Particulate metabolites of North Pacific surface microbial communities incubated with isotope-labelled homarine at two stations

Homarine (N-methylpicolinic acid) is a common phytoplankton metabolite that marine bacteria can break down through the hom operon, yielding N-methylglutamic acid and then glutamic acid. Surface seawater from 8 m depth was collected at two North Pacific stations, one near 19°N and one near 2.6°N. The water was spiked with 90 nM 13C,15N-labelled homarine and incubated under controlled light and temperature for up to 96 hours. Particles were captured on 0.22 µm filters at each time point, alongside unamended controls, and polar metabolites were measured by targeted HILIC LC-MS.

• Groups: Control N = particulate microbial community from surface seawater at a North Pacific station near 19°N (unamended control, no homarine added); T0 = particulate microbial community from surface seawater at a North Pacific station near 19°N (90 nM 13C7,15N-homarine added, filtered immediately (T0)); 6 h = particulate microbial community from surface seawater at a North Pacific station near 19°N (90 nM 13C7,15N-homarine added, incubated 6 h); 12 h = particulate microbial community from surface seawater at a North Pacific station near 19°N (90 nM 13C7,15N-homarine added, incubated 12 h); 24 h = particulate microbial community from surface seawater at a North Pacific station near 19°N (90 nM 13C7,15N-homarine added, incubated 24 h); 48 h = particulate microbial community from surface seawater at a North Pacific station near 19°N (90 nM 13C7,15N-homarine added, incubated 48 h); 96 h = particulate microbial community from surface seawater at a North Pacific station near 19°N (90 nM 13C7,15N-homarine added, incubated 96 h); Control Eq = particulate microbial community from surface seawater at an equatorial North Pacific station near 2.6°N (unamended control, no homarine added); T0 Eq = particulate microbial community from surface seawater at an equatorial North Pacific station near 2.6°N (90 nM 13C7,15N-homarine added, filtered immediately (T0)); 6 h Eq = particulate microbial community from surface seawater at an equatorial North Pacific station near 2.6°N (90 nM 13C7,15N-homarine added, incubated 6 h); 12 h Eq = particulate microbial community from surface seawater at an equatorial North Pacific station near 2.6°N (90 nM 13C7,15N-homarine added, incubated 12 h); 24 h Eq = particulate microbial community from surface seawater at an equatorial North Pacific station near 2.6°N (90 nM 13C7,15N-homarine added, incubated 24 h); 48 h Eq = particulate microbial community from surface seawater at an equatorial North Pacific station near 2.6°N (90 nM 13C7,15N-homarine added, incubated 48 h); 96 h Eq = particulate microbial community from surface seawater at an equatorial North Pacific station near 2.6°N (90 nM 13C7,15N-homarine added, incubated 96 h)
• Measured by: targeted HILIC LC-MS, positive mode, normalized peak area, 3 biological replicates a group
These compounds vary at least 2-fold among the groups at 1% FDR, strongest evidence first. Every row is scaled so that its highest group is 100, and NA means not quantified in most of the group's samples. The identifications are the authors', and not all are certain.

name,Control N,T0,6 h,12 h,24 h,48 h,96 h,Control Eq,T0 Eq,6 h Eq,12 h Eq,24 h Eq,48 h Eq,96 h Eq
Homarine,17,17,17,15,10,15,15,77,86,84,85,93,100,87
Tryptophan,6,9,8,6,4,13,49,20,32,28,24,19,29,100
Arginine,7,6,9,7,6,12,41,20,22,28,32,21,29,100
Phenylalanine,6,6,6,7,5,12,50,16,15,15,13,15,20,100
Glutamic acid,18,19,22,12,11,13,25,33,37,42,47,32,37,100
Adenosine,11,23,16,13,12,16,60,83,100,74,88,48,56,79
Proline,14,10,15,15,10,30,20,32,35,48,54,35,45,100
Tyrosine,11,9,9,7,6,18,33,18,21,18,18,12,20,100
Lysine,10,8,13,9,8,20,40,17,17,29,41,19,26,100
Deoxyadenosine,13,19,17,22,15,17,100,69,83,71,98,77,74,82
Cytosine,33,41,19,28,33,39,43,42,100,68,62,70,71,71

Homarine is several-fold higher in particles from the near-equatorial station than from the 19°N station. Its level in freshly spiked samples matches the unamended controls at both stations, so the homarine signal appears to reflect the community's native pool rather than the added tracer. Tryptophan, phenylalanine, tyrosine, arginine and lysine stay low through 48 h and rise sharply at 96 h at both stations, most strongly near the equator, which may partly reflect long-bottle incubation effects on the community.